**Proteome of wild-type and sbh1 deletion Cryptococcus neoformans grown in rich medium or host-like conditions (1 to 235 of 471)**

Cryptococcus neoformans is an encapsulated yeast that causes meningitis in immunocompromised people. Sbh1 is the small, non-essential beta subunit of the Sec61 channel that moves secretory and membrane proteins into the endoplasmic reticulum. Wild-type KN99 cells and an sbh1 deletion mutant were grown either in rich YPD medium at 30°C or in DMEM tissue culture medium at 37°C with 5% CO2, a condition meant to mimic features of the mammalian host. Whole-cell protein extracts were compared.

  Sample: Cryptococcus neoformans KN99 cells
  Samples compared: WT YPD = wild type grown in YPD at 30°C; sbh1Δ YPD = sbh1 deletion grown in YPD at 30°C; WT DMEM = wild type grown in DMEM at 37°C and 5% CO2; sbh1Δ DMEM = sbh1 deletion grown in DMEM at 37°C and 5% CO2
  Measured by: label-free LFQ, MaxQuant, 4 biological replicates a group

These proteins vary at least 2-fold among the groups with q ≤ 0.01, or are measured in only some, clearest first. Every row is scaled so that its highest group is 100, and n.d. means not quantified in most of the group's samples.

Symbol,Accession,Protein name,WT YPD,sbh1Δ YPD,WT DMEM,sbh1Δ DMEM
CNAG_01130,T2BMD1,C3H1-type domain-containing protein,100,73,1,1
CNAG_04313,J9VWQ9,NADPH2 dehydrogenase,49,100,2,<1
CNAG_07765,J9VUM8,General stress protein FMN-binding split barrel domain-containing protein,10,2,76,100
CNAG_07745,J9VTL4,alcohol dehydrogenase,11,2,100,93
CNAG_06330,J9VWE0,Fe2OG dioxygenase domain-containing protein,n.d.,<1,50,100
CNAG_01464,J9VW78,nitric oxide dioxygenase,25,2,100,87
CNAG_01796,J9VUS1,Uncharacterized protein,1,3,34,100
CNAG_00848,J9VK61,DUF6987 domain-containing protein,12,5,75,100
CNAG_02070,J9VT03,Uncharacterized protein,3,3,58,100
CNAG_06917,J9VIY0,Thiol-specific antioxidant protein 3,4,5,100,55
CNAG_06688,J9VWA7,Mitofusin,100,35,10,4
CNAG_03143,J9VUT1,Uncharacterized protein,4,10,94,100
CNAG_00984,J9VLN0,Glucose and ribitol dehydrogenase,22,9,85,100
CNAG_04735,J9VXZ9,Extracellular metalloproteinase,n.d.,1,100,70
CNAG_06109,J9W049,Uncharacterized protein,16,6,57,100
CNAG_04625,J9W0L4,Cerevisin,6,6,71,100
CNAG_06294,J9W0P8,2-oxoadipate dioxygenase/decarboxylase,6,2,44,100
CNAG_02751,J9VKJ7,Short-chain dehydrogenase,31,7,100,95
CNAG_01446,J9VJQ8,Heat shock protein 9/12,5,10,87,100
CNAG_06923,J9VR37,Phosphoketolase,30,12,100,77
CNAG_06666,J9VRE2,"Alpha-1,4 glucan phosphorylase",20,17,100,94
CNAG_07359,J9VIZ4,Atypical/ABC1/ABC1-C protein kinase,84,100,5,n.d.
CNAG_04322,J9VS14,Uncharacterized protein,7,9,100,80
CNAG_03311,J9VPZ2,Hydroxymethylglutaryl-CoA synthase,97,100,12,9
CNAG_03058,J9VGW0,CsbD-like domain-containing protein,21,11,100,98
CNAG_05939,J9VPR5,Uncharacterized protein,16,6,100,71
CNAG_03667,J9VFN3,Uncharacterized protein,6,10,85,100
CNAG_07442,J9VR40,Phosphatidylglycerol/phosphatidylinositol transfer protein,8,11,100,80
CNAG_00485,J9VE80,Uncharacterized protein,6,3,56,100
CNAG_00091,J9VDW3,Uncharacterized protein,33,13,82,100
CNAG_02701,J9VN30,BAG domain-containing protein,74,100,7,11
CNAG_06544,J9VT78,Non-histone chromosomal protein 6,34,100,5,5
CNAG_02685,J9VHV3,FAS1 domain-containing protein,3,n.d.,100,43
NOP7,J9VFJ7,Pescadillo homolog,100,76,15,14
CNAG_00919,J9VTZ8,Carboxypeptidase,12,8,100,47
CNAG_03935,J9VP38,Endothelin-converting enzyme,25,18,97,100
CNAG_01599,J9VU57,Small ribosomal subunit protein uS7 domain-containing protein,89,100,21,9
CNAG_03759,J9VNJ1,Conidiation-specific protein 6,100,10,53,70
CNAG_04659,J9VTH3,Pyruvate decarboxylase,35,8,93,100
CNAG_04052,J9VGN6,DNA replication licensing factor MCM5,100,98,24,18
CNAG_06511,J9VZ56,Uncharacterized protein,24,22,100,96
CNAG_06644,J9VTL6,C-22 sterol desaturase,100,82,14,10
CNAG_04163,J9VRN7,Uncharacterized protein,23,13,64,100
CNAG_01031,J9VNV6,Protein YOP1,26,14,91,100
CNAG_06075,J9W025,Ribosome maturation protein SDO1/SBDS N-terminal domain-containing protein,22,17,100,74
CNAG_00819,J9VMQ3,40S ribosomal protein S30,100,90,37,21
CNAG_00504,J9VLR0,Peptidyl-prolyl cis-trans isomerase,42,100,11,n.d.
CNAG_03113,J9VPC4,Trehalose synthase,29,21,100,72
CNAG_01585,J9W140,Uncharacterized protein,11,13,50,100
CNAG_05402,J9W3P6,Protein CMS1,88,100,13,n.d.
AFR1,J9VME1,ABC multidrug transporter AFR1,87,100,9,14
CNAG_05229,J9VPH0,Stomatin family protein,24,7,35,100
CNAG_04206,J9VRS0,CENP-V/GFA domain-containing protein,12,13,39,100
CNAG_02986,J9VJU8,ADP-ribose pyrophosphatase,34,7,100,82
CNAG_00603,J9VF68,Pre-rRNA-processing protein PNO1,100,84,13,19
CNAG_01951,J9VXK6,Small subunit ribosomal protein S22-A,68,100,41,8
CNAG_01650,J9W1A2,Large subunit ribosomal protein L7,100,86,24,11
CNAG_06800,J9VMU0,Uncharacterized protein,20,8,76,100
CNAG_02074,J9VVK3,Mitochondrial-processing peptidase subunit alpha,98,100,15,23
GUA1,J9VUY6,GMP synthase [glutamine-hydrolyzing],91,100,21,14
CNAG_06633,J9VNW6,Small subunit ribosomal protein S15,100,58,6,16
CNAG_06534,J9VT67,3-hydroxy-3-methylglutaryl coenzyme A reductase,100,70,10,n.d.
CNAG_00735,J9VME7,aldehyde dehydrogenase (NAD(+)),18,9,100,90
CNAG_03168,J9VXI8,assimilatory sulfite reductase (NADPH),95,100,27,15
CNAG_06121,T2BNM0,J domain-containing protein,11,29,16,100
CNAG_05820,J9VU48,Tryptophan aminotransferase,33,24,100,94
CNAG_02285,J9VM42,Nucleoside diphosphate kinase,88,100,17,19
CNAG_00581,J9VH59,Saccharopepsin,11,14,73,100
CNAG_01170,J9VTE3,Small subunit ribosomal protein S17,100,76,24,26
CNAG_04155,J9VYV7,Small nuclear ribonucleoprotein E,100,83,16,16
CNAG_00970,J9VL20,Phosphatidate cytidylyltransferase,14,20,71,100
CNAG_00522,T2BQC1,"C2 domain-containing protein, variant",41,13,66,100
CNAG_03002,J9VPQ4,Uncharacterized protein,14,17,100,76
CNAG_03303,J9VVA3,40S ribosomal protein S27,100,98,13,11
CNAG_01291,J9VN29,Nucleic acid-binding protein,29,25,100,63
LIA1,J9VRK8,Deoxyhypusine hydroxylase,83,100,33,11
CNAG_01052,J9VTP9,Uncharacterized protein,32,25,93,100
CNAG_04737,J9VSR9,Sulfatase-modifying factor enzyme domain-containing protein,26,13,87,100
CNAG_01976,J9W225,Large subunit ribosomal protein L23,100,92,25,19
CNAG_00960,J9VP24,RNA helicase,100,96,11,33
CNAG_04478,J9VSF6,Uncharacterized protein,17,18,55,100
AOX1,Q8NKE2,"Alternative oxidase, mitochondrial",24,15,99,100
CNAG_01102,J9VR10,Oxidoreductase,25,16,100,89
CNAG_03627,J9VN56,Peptidyl-prolyl cis-trans isomerase,19,23,75,100
CNAG_03873,J9VGU8,Uncharacterized protein,23,19,90,100
CNAG_03688,J9VGC1,Uncharacterized protein,14,15,72,100
CNAG_00292,J9VGH9,Zinc finger protein,100,76,40,26
CNAG_02655,J9VKT1,Isomerase YbhE,25,29,95,100
CNAG_00829,J9VMR1,E3 ubiquitin ligase complex SCF subunit,19,43,80,100
CNAG_05252,J9VPI7,Chaperone regulator,69,16,100,20
CNAG_02335,J9VSC0,Sugar phosphate phosphatase,38,28,100,96
CNAG_00465,J9VE62,Uncharacterized protein,12,27,95,100
CNAG_01307,J9VSY5,Endoplasmic reticulum transmembrane protein,19,22,100,81
CNAG_01823,T2BNH7,Inositol-1-monophosphatase,23,26,63,100
CNAG_04219,T2BPJ4,Lactoylglutathione lyase,24,23,100,76
CNAG_06336,J9W0T8,"glucan endo-1,3-beta-D-glucosidase",13,23,100,43
NOG2,J9VQ03,Nucleolar GTP-binding protein 2,100,61,16,24
CNAG_06327,J9W323,DNA-binding protein creA,14,100,17,31
CNAG_03677,J9VFP1,Uncharacterized protein,26,26,81,100
CNAG_00632,J9VM39,PRA1 family protein,49,100,10,18
CNAG_05215,J9VS01,BSD domain-containing protein,21,24,74,100
CNAG_01879,J9W1U6,Carboxypeptidase,17,n.d.,100,39
CNAG_06905,J9VL36,Cytoplasmic protein,28,26,100,85
HOM3,J9VS37,Aspartokinase,100,69,27,18
CNAG_04749,J9W0B9,Ca3427-like PBP 2 domain-containing protein,65,100,15,30
CNAG_00149,J9VG15,NADH dehydrogenase (Ubiquinone) 1 alpha subcomplex 4,54,100,10,9
CNAG_02473,J9VLK3,Endoplasmic reticulum protein,21,14,100,61
CNAG_00575,J9VH55,Catalase,32,14,100,54
CNAG_06222,J9W2U5,Large subunit ribosomal protein L32e,60,100,28,20
CNAG_01899,J9W1W5,Prefoldin alpha subunit,100,93,22,30
CNAG_01547,J9VTG9,WD-repeat protein,26,27,72,100
CNAG_06007,J9W296,U three protein 23,100,70,39,20
RPS1,J9VLP5,Small ribosomal subunit protein eS1,100,99,37,33
CNAG_04269,J9VWM8,Peptide hydrolase,14,13,91,100
CNAG_06381,J9W0X6,DUF221-domain-containing protein,100,54,39,25
CNAG_00686,J9VM98,Mitochondrial outer membrane protein OM14 C-terminal domain-containing protein,40,27,100,100
CNAG_03931,J9VJ56,Translocase of outer membrane 40 kDa subunit,59,100,16,29
CNAG_04744,J9W0C1,Mannose-6-phosphate isomerase,37,22,100,72
CNAG_03053,J9VGW3,Large subunit ribosomal protein L23,100,93,34,31
CNAG_05592,J9W462,P-type Ca(2+) transporter,33,68,30,100
CNAG_00821,J9VF52,Large ribosomal subunit protein eL34,71,100,36,15
CNAG_02546,J9VLC5,Transferase,100,89,23,21
CNAG_05090,J9VRL2,Quinone oxidoreductase,23,31,87,100
CNAG_05525,J9VZT6,40S ribosomal protein S26,100,96,31,29
CNAG_01375,J9VQ75,Actin binding protein,35,32,100,97
CNAG_03771,J9VFX9,DNA binding protein Ncp1,50,25,100,92
CNAG_01010,J9VKY1,Mitochondrial fission process protein 1,41,30,100,82
CNAG_06948,J9VT64,Essential nuclear protein 1,100,81,21,19
CNAG_07557,J9VIP2,ATP-binding cassette transporter,92,100,35,14
CNAG_00866,J9VRL7,Transketolase,40,17,100,78
CNAG_00418,J9VGS7,S-adenosylmethionine synthase,100,87,44,29
CNAG_00655,J9VJJ1,Large subunit acidic ribosomal protein P1,19,33,93,100
CNAG_02047,J9VMR4,N-acetyltransferase domain-containing protein,37,27,93,100
CNAG_06501,J9VZ45,"1,3-beta-glucanosyltransferase",22,22,100,89
CNAG_00139,J9VG04,GST N-terminal domain-containing protein,43,24,73,100
CNAG_07409,J9VMK4,DNA-directed RNA polymerase,100,75,51,24
CNAG_03819,J9VNP9,Sterol 24-C-methyltransferase,98,100,43,29
CNAG_00764,J9VMK8,ATP-dependent RNA helicase,68,100,19,n.d.
CNAG_02136,J9VN51,Small subunit ribosomal protein S6,100,75,23,n.d.
CNAG_00264,J9VDQ8,Nuclease I,17,13,100,31
CNAG_02709,J9VQL4,Small ribosomal subunit protein uS19m,44,53,100,15
CNAG_02328,J9VUX2,Pre-rRNA-processing protein TSR1,61,100,12,15
HVA1,J9VKY2,Putative primary metabolism protein HVA1,n.d.,12,100,78
CNAG_04981,J9VLB9,Catalase,27,17,100,69
CNAG_07676,J9VPI4,ATP-dependent RNA helicase DBP2-A,100,98,29,27
CNAG_02754,J9VID8,40S ribosomal protein S12,79,100,25,12
CNAG_04443,J9VSC3,Dienelactone hydrolase domain-containing protein,35,28,100,86
CNAG_04903,J9VS67,Uncharacterized protein,37,19,67,100
CNAG_06474,J9VZ23,RNA-binding protein Musashi,69,100,25,22
CNAG_04106,J9VQU2,Uncharacterized protein,16,21,81,100
CNAG_02938,J9VMC4,"Cytochrome c oxidase subunit 13, mitochondrial",60,100,34,17
CNAG_01320,J9VK27,Large subunit ribosomal protein L17,99,100,52,25
CNAG_06997,J9VSL8,tRNA-dihydrouridine(47) synthase [NAD(P)(+)],100,96,24,35
CNAG_03228,J9VQD7,Universal stress protein,36,28,100,92
CNAG_06967,J9VRC7,Phytase,36,17,100,50
CNAG_03644,J9VKK8,CAP64 gene product-related,11,n.d.,100,73
CNAG_03747,J9VFV3,Large subunit ribosomal protein L27Ae,98,100,35,21
CNAG_03705,J9VND1,Uncharacterized protein,40,24,86,100
CNAG_01893,J9VZJ8,Glutathione S-transferase omega-like 2,28,21,88,100
CNAG_01753,T2BPR0,Uncharacterized protein,36,20,92,100
CNAG_04438,J9VSB8,Mini-chromosome maintenance complex-binding protein,100,60,30,22
CNAG_00779,J9VMM1,Large subunit ribosomal protein L27e,100,82,36,26
CNAG_01834,J9W1Q7,Tudor domain-containing protein,87,100,20,27
HAM1,J9VVE7,Putative cell signaling protein HAM1,42,26,100,93
CNAG_02106,J9VN73,Mitochondrial intermembrane space import and assembly protein 40,30,28,89,100
CNAG_03848,J9VL72,Glutathione transferase,n.d.,n.d.,100,18
CNAG_01751,J9VUN6,Uncharacterized protein,36,27,100,93
CDA1,J9VPD7,Chitin deacetylase 1,25,32,100,96
CNAG_01863,J9VZH5,ATP-dependent helicase STH1/SNF2,66,100,19,20
TIF6,J9VT09,Eukaryotic translation initiation factor 6,100,90,33,40
CNAG_03603,J9VFH9,ATP-dependent RNA helicase,100,86,41,31
CNAG_02181,J9VSP0,Dihydrokaempferol 4-reductase,33,33,100,96
CNAG_02201,J9VSM1,WH2 domain-containing protein,19,18,68,100
CNAG_02801,J9VKF2,Thioredoxin,28,29,77,100
CNAG_00165,J9VDD8,S-methyl-5'-thioadenosine phosphorylase,26,33,82,100
CNAG_04079,J9VLV7,HAT1-interacting factor 1,100,99,24,52
CNAG_01428,J9VQ24,Eukaryotic translation initiation factor 5A,100,83,35,41
CNAG_05596,J9W1Y7,Nuclear transport factor 2,33,29,100,85
CNAG_03114,J9VQ02,Inhibitor I9 domain-containing protein,20,19,37,100
CNAG_06127,J9VV51,Ribosome biogenesis protein NSA2 homolog,86,100,30,34
CNAG_03198,J9VXL7,40S ribosomal protein S8,79,100,42,24
CNAG_05683,J9VRI4,Uncharacterized protein,26,20,80,100
CNAG_05814,J9VPF2,Small subunit ribosomal protein S10e,82,100,42,19
CNAG_05899,J9VUD1,Pyrroline-5-carboxylate reductase,100,77,33,24
CNAG_06169,J9VYB5,Uncharacterized protein,43,17,95,100
GSY1,J9VTK7,Glycogen [starch] synthase,35,36,100,98
CNAG_06414,J9VW00,"Cytochrome c oxidase-assembly factor COX23, mitochondrial",33,27,74,100
CNAG_00703,J9VFG4,Large subunit ribosomal protein L31e,79,100,36,27
CNAG_01341,T2BNL9,"Mannose-6-phosphate isomerase, variant",25,34,100,65
CNAG_01840,J9W1R2,Tubulin beta chain,79,100,38,35
CNAG_04068,J9VHC1,Large subunit ribosomal protein L28e,100,65,34,42
CNAG_00561,J9VED8,Histone acetyltransferase type B catalytic subunit,35,18,65,100
CNAG_03553,J9VQM2,Uncharacterized protein,74,30,100,38
CNAG_00531,J9VF01,"Potassium/sodium efflux P-type ATPase, fungal-type",22,27,85,100
CNAG_02811,J9VHL5,Small subunit ribosomal protein S29,74,100,33,21
CNAG_05559,J9VZW4,Sec39 domain-containing protein,38,30,88,100
CNAG_04985,J9VRA3,Nascent polypeptide-associated complex subunit alpha,100,90,31,29
CNAG_04002,J9VGI9,BAR domain-containing protein,29,40,56,100
CNAG_03069,J9VPJ9,Hydrolase,30,40,94,100
CNAG_01704,J9VUJ9,Mechanosensitive ion channel protein,95,100,28,n.d.
CNAG_01884,J9VXE8,Large subunit ribosomal protein L3,100,91,33,32
CNAG_03566,J9VYI4,Uncharacterized protein,37,20,100,75
CNAG_02817,J9VKC4,GTP-binding protein ypt2,32,38,74,100
SOD2,J9VWW9,"Superoxide dismutase [Mn], mitochondrial",37,44,100,82
CNAG_03961,J9VJ83,50S ribosomal protein L10,100,74,39,30
CNAG_01797,J9VZC3,Small ribosomal subunit protein mS35,100,83,53,31
CNAG_02896,J9VQ15,Hydroxymethylglutaryl-CoA synthase,100,90,65,26
CNAG_03049,J9VJP0,Ubiquitin-like domain-containing protein,27,33,73,100
CNAG_00413,J9VGS3,Nuclear protein,39,34,100,81
CNAG_04307,J9VS03,Uricase,23,36,54,100
CNAG_02568,J9VQZ2,UBA/TS-N domain-containing protein,32,45,80,100
CNAG_02994,J9VHM5,AMP-activated protein kinase glycogen-binding domain-containing protein,39,27,82,100
CNAG_01250,J9VNB1,tRNA ligase,58,100,39,21
CNAG_03926,J9VJ52,Methionine aminopeptidase,100,71,38,21
CNAG_07382,J9VMD6,Uncharacterized protein,100,100,46,31
CNAG_01128,J9VL99,hydroxyacylglutathione hydrolase,39,38,100,100
CNAG_02035,J9VT31,Triosephosphate isomerase,42,42,100,89
CNAG_02503,J9VRS7,Glutathione peroxidase,31,39,88,100
CNAG_05312,J9VPN6,Macrofage activating glycoprotein,23,n.d.,100,n.d.
CNAG_00701,J9VMB3,CAP64 gene product-related,100,56,61,30
CNAG_02344,J9VUW0,uracil phosphoribosyltransferase,20,n.d.,100,70
CNAG_06468,J9W3D8,Nucleolar GTP-binding protein 1,100,71,29,27
CNAG_02030,J9VVQ4,Glyoxal oxidase,100,68,31,44
CNAG_00752,J9VEZ6,Transducin family protein,88,100,25,n.d.
CNAG_07502,J9VHH2,CTP synthase,100,100,32,31
CNAG_02534,J9VRP8,2'-phosphotransferase,100,94,25,29
CNAG_00899,J9VP70,Pre-rRNA-processing protein RIX1,100,99,29,48
CNAG_03787,J9VL11,Tubulin alpha chain,72,100,36,30
CNAG_01750,J9VU43,Transcriptional coregulator SSA1,97,100,37,64
CNAG_01390,J9VKH6,adenine phosphoribosyltransferase,85,100,38,32
CNAG_01676,J9W1E8,tRNA (adenine(58)-N(1))-methyltransferase non-catalytic subunit TRM6,81,100,31,27
CNAG_00879,J9VU39,NAD-specific glutamate dehydrogenase,34,39,89,100
CNAG_00232,J9VG91,Large subunit ribosomal protein L30e,100,79,24,29
CNAG_03286,J9VSY6,GOLD domain-containing protein,44,22,100,41
CNAG_06621,J9VRA5,biotin synthase,100,83,25,n.d.

Stress and detoxification proteins such as nitric oxide dioxygenase, a thiol-specific antioxidant, alcohol dehydrogenase and heat shock protein 12 are much higher in the host-like condition in both strains. The same holds for the proteases extracellular metalloproteinase and cerevisin. Ribosomal proteins, HMG-CoA synthase and mitofusin are higher in YPD. The host-like condition changes medium, temperature and CO2 together, so its effects cannot be assigned to any single one of these.